Proteome of Arabidopsis thaliana wild-type and deg1 mutant seedlings before and after 24 h in liquid medium with or without cycloheximide

Deg1 is a serine protease in the chloroplast thylakoid lumen that helps degrade damaged photosystem II proteins and is proposed to control the levels of the photoprotective proteins violaxanthin de-epoxidase (NPQ1) and PsbS (NPQ4). Wild-type Col-0 and deg1 knockout seedlings were grown for 15 days on Murashige and Skoog agar with 1% sucrose. They were sampled either then or after a further 24 h in liquid medium with or without 200 µM cycloheximide, which blocks translation on cytosolic ribosomes. Blocking new synthesis shows which proteins turn over quickly, and comparing genotypes shows which ones may depend on Deg1 for their removal.

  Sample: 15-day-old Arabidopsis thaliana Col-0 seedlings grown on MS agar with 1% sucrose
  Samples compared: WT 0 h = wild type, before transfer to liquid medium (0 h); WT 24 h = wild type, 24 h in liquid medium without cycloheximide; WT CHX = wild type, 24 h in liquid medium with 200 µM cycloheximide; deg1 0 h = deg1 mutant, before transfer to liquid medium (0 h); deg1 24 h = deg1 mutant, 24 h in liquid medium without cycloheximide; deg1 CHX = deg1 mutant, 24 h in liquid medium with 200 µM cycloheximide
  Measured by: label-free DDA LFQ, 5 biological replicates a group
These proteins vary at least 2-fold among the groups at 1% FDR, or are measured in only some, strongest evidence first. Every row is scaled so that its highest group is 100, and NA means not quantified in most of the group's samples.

gene	protein	WT 0 h	WT 24 h	WT CHX	deg1 0 h	deg1 24 h	deg1 CHX
DEGP1	Protease Do-like 1, chloroplastic	100	60	69	2	3	5
CHLH	Magnesium-chelatase subunit ChlH, chloroplastic	100	79	<1	94	84	2
THI1	Thiamine thiazole synthase, chloroplastic	81	100	11	58	91	6
PSBQ2	Oxygen-evolving enhancer protein 3-2, chloroplastic	60	33	17	82	100	96
XTH4	Xyloglucan endotransglucosylase/hydrolase protein 4	58	38	20	100	40	22
THIC	Phosphomethylpyrimidine synthase, chloroplastic	86	58	7	74	100	8
TL20.3	Thylakoid lumenal protein TL20.3, chloroplastic	45	35	37	81	82	100
LIR1	Light-regulated protein 1, chloroplastic	95	32	15	100	62	46
APR3	5'-adenylylsulfate reductase 3, chloroplastic	52	100	20	32	79	9
At2g45180	At2g45180	9	10	100	70	24	18
ABCF5	ABC transporter F family member 5	100	93	26	91	88	75
UGT74E2	UDP-glycosyltransferase 74E2	39	100	67	15	46	42
GUN4	Tetrapyrrole-binding protein, chloroplastic	100	77	20	94	74	26
GBSS1	Granule-bound starch synthase 1, chloroplastic/amyloplastic	97	66	29	100	50	17
APR2	5'-adenylylsulfate reductase 2, chloroplastic	80	91	15	70	100	15
DXS	1-deoxy-D-xylulose-5-phosphate synthase, chloroplastic	90	95	24	86	100	24
SOT12	Cytosolic sulfotransferase 12	28	100	69	12	58	53
AGP31	Non-classical arabinogalactan protein 31	25	19	25	100	16	19
JAL33	Jacalin-related lectin 33	20	20	38	100	12	18
At3g08030	Uncharacterized protein At3g08030	77	53	34	100	61	36
CSD2	Superoxide dismutase [Cu-Zn] 2, chloroplastic	30	62	100	37	24	13
ARASP	Membrane metalloprotease ARASP, chloroplastic	63	70	32	100	95	80
FKBP16-1	Peptidyl-prolyl cis-trans isomerase FKBP16-1, chloroplastic	56	32	39	69	73	100
GAE6	UDP-glucuronate 4-epimerase 6	96	100	NA	91	78	19
HEMA1	Glutamyl-tRNA reductase 1, chloroplastic	100	77	24	93	78	NA
KOR	Endoglucanase 25	62	100	23	78	68	34
At2g28790	Pathogenesis-related thaumatin superfamily protein	26	29	19	100	18	24
At1g22410	Phospho-2-dehydro-3-deoxyheptonate aldolase	66	100	30	79	71	27
NMT3	Phosphoethanolamine N-methyltransferase 3	28	91	19	35	100	18
CTPA1	Carboxyl-terminal-processing peptidase 1, chloroplastic	48	40	37	94	90	100
CHS	Chalcone synthase	16	100	21	24	43	26
CRD1	Magnesium-protoporphyrin IX monomethyl ester [oxidative] cyclase, chloroplastic	100	83	38	98	83	46
PSBP1	Oxygen-evolving enhancer protein 2-1, chloroplastic	55	43	41	78	89	100
AT5G54940		25	91	21	22	100	21
GAPCP1/GAPCP2	Glyceraldehyde-3-phosphate dehydrogenase GAPCP1, chloroplastic	79	41	52	100	35	19
XTH7	Probable xyloglucan endotransglucosylase/hydrolase protein 7	91	67	34	100	75	39
At4g36390	CDK5RAP1-like protein	70	100	24	72	76	28
NIA1	Nitrate reductase [NADH] 1	55	84	29	89	100	19
TIM23-2	Mitochondrial import inner membrane translocase subunit TIM23-2	77	100	33	85	97	37
At3g24190	AT3g24190/MUJ8_17	73	100	30	72	45	29
At5g45950	GDSL esterase/lipase At5g45950	69	57	23	100	73	32
At4g30140	GDSL esterase/lipase At4g30140	68	32	42	100	27	47
ASPG1	Protein ASPARTIC PROTEASE IN GUARD CELL 1	100	89	46	87	71	49
PORB	Protochlorophyllide reductase B, chloroplastic	89	73	33	84	100	57
DHS1	Phospho-2-dehydro-3-deoxyheptonate aldolase 1, chloroplastic	67	100	33	71	99	30
CYP83A1	Cytochrome P450 83A1	55	83	36	63	100	37
NSP1	Thiohydroximate-O-sulfate sulfur/sulfate-lyase (nitrile-forming) NSP1	40	30	50	100	43	39
At3g18390	EMB1865	81	100	41	77	76	25
ORRM2	Organelle RRM domain-containing protein 2, mitochondrial	59	100	31	44	75	NA
RPL7A	Large ribosomal subunit protein uL30z	46	100	39	67	66	32
RH50	DEAD-box ATP-dependent RNA helicase 50	100	78	48	92	79	32
ABCC3	ABC transporter C family member 3	31	100	44	36	66	34
OPR1	12-oxophytodienoate reductase 1	65	76	100	24	44	43
GLP1	Germin-like protein subfamily 3 member 1	26	28	100	47	55	44
FAD6	Omega-6 fatty acid desaturase, chloroplastic	86	94	41	86	100	56
PSBO1	Oxygen-evolving enhancer protein 1-1, chloroplastic	65	54	46	82	98	100
ENODL19	Early nodulin-like protein 19	76	63	30	100	59	69
FKBP17-1	Peptidyl-prolyl cis-trans isomerase FKBP17-1, chloroplastic	54	54	50	87	99	100
At1g50920	Nucleolar GTP-binding protein 1	60	100	29	66	91	33
PNSL2	Photosynthetic NDH subunit of lumenal location 2, chloroplastic	51	45	50	72	82	100
SUC1	Sucrose transport protein SUC1	41	78	29	42	100	30
FTSH9	ATP-dependent zinc metalloprotease FTSH 9, chloroplastic	100	78	40	87	84	66
At1g21680	DPP6 N-terminal domain-like protein	100	81	41	80	88	73
ENODL17	Early nodulin-like protein 17	29	28	100	51	43	43
At5g46580	Pentatricopeptide repeat-containing protein At5g46580, chloroplastic	79	97	48	82	100	41
RH3	DEAD-box ATP-dependent RNA helicase 3, chloroplastic	88	100	49	91	98	44
ChlADR2	NADPH-dependent aldehyde reductase 2, chloroplastic	57	73	100	30	57	72
RP1	Pyruvate, phosphate dikinase regulatory protein 1, chloroplastic	74	82	44	68	100	57
EMB2750	Pentatricopeptide repeat-containing protein At3g06430, chloroplastic	94	100	39	95	81	40
At2g20020	CRS2-associated factor 1, chloroplastic	77	100	35	71	97	NA
PSBO2	Oxygen-evolving enhancer protein 1-2, chloroplastic	71	55	46	80	84	100
PSAN	Photosystem I reaction center subunit N, chloroplastic	37	37	100	90	89	91
CORI3	Cystine lyase CORI3	65	82	52	35	100	67
FKBP20-2	Peptidyl-prolyl cis-trans isomerase FKBP20-2, chloroplastic	60	52	49	67	81	100
At1g33811	GDSL esterase/lipase At1g33811	100	47	35	67	39	36
NAI2	TSA1-like protein	44	46	55	100	39	40
ADNT1	Mitochondrial adenine nucleotide transporter ADNT1	71	100	49	73	93	45
At5g51010	Rubredoxin-like superfamily protein	47	45	100	84	63	66
ABC1K8	Protein ACTIVITY OF BC1 COMPLEX KINASE 8, chloroplastic	88	100	50	80	96	53
AT1G70200		76	89	42	86	100	48
RH26	DEAD-box ATP-dependent RNA helicase 26	71	98	57	80	100	40
At2g39670	Radical SAM superfamily protein	76	94	45	81	100	43
WLIM2B	LIM domain-containing protein WLIM2b	99	100	46	90	87	47
RD21B	Probable cysteine protease RD21B	85	47	84	100	64	80
KAT5	3-ketoacyl-CoA thiolase 5, peroxisomal	54	95	47	53	100	53
SGT1A	Protein SGT1 homolog A	40	100	55	51	55	55
SBT1.8	Subtilisin-like protease SBT1.8	68	79	49	100	62	42
ABC1K7	Protein ACTIVITY OF BC1 COMPLEX KINASE 7, chloroplastic	84	100	46	74	88	56
At2g28050	Pentatricopeptide repeat-containing protein At2g28050	46	49	86	69	66	100
PNSL4	Photosynthetic NDH subunit of lumenal location 4, chloroplastic	52	49	60	75	82	100
PIN3	Auxin efflux carrier component 3	100	75	47	84	83	56
ACO4	1-aminocyclopropane-1-carboxylate oxidase 4	57	100	45	63	83	46
PAP8	Probable plastid-lipid-associated protein 8, chloroplastic	87	92	49	93	100	58
AATP2	ADP,ATP carrier protein 2, chloroplastic	57	100	49	72	92	44
ALS	Acetolactate synthase, chloroplastic	93	100	58	91	93	47
CYP89A2	Cytochrome P450 89A2	66	100	63	46	79	57
JAL11	Jacalin-related lectin 11	44	47	73	100	53	75
FTSH3	ATP-dependent zinc metalloprotease FTSH 3, mitochondrial	97	100	56	80	75	48
RPL37AC/RPL37AB	Large ribosomal subunit protein eL43y	46	60	100	77	80	77
4CLL5	Peroxisomal OPC-8:0-CoA ligase 1	58	100	59	48	92	53
CYP18-3	Peptidyl-prolyl cis-trans isomerase CYP18-3	48	49	68	100	56	63
At3g62530	Uncharacterized protein At3g62530	74	100	51	71	90	47
DHAR2	Glutathione S-transferase DHAR2	81	92	100	47	65	55
ESM1	GDSL esterase/lipase ESM1	100	91	65	50	92	79
JAL34	Jacalin-related lectin 34	57	52	77	100	50	55
PRS1	Ribose-phosphate pyrophosphokinase 1, chloroplastic	76	89	61	75	100	49

Deg1 (DEGP1) is strong in all wild-type groups but stays near background in every deg1 group, as expected for the knockout. Several lumenal proteins, including PSBQ2, TL20.3, FKBP16-1 and the D1-processing peptidase CTPA1, are higher in deg1 regardless of treatment, consistent with Deg1 taking part in their turnover. Cycloheximide sharply lowers nucleus-encoded plastid enzymes of chlorophyll, thiamine and isoprenoid synthesis and sulfate assimilation (CHLH, GUN4, THI1, THIC, DXS, APR2, APR3) in both genotypes, which points to rapid turnover of these proteins.